Title: Free amino acids in skeletal muscle of CT26 tumor-bearing BALB/c mice given 5-FU with or without BST204

BALB/c mice bearing subcutaneous CT26 colon carcinomas were left untreated or given 5-fluorouracil (5-FU), a thymidylate synthase inhibitor that aggravates muscle wasting, either alone or combined with oral BST204, a fermented ginseng extract proposed to ease chemotherapy-related fatigue and cachexia; mice without tumors served as reference. Skeletal muscle was collected on day 11, and free amino acids and biogenic amines were measured by targeted LC-MS/MS after phenylisothiocyanate derivatization.

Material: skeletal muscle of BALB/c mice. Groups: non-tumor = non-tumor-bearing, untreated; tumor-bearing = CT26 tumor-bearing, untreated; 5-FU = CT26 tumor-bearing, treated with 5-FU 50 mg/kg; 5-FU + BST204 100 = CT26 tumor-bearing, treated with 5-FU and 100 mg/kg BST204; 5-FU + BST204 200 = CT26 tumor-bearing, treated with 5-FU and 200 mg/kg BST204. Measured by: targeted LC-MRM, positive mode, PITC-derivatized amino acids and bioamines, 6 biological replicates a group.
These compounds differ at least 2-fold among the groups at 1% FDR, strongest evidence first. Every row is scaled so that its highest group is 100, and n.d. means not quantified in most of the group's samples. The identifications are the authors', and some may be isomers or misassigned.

name	non-tumor	tumor-bearing	5-FU	5-FU + BST204 100	5-FU + BST204 200
4-Hydroxyproline	100	71	11	32	36
Glycine	100	37	33	24	30
Phenylalanine	46	39	100	45	65
Methionine sulfoxide	35	32	100	40	43
Leucine	49	37	100	47	66
Valine	66	41	100	53	62
Isoleucine	55	38	100	45	63
Tyrosine	100	41	74	50	65

Branched-chain amino acids, phenylalanine and methionine sulfoxide peaked in muscle of mice given 5-FU alone; phenylalanine is neither made nor broken down by muscle, so a rise in its free pool is a common sign of net protein breakdown. Hydroxyproline and glycine, both abundant in collagen, were highest in mice without tumors, with hydroxyproline lowest after 5-FU.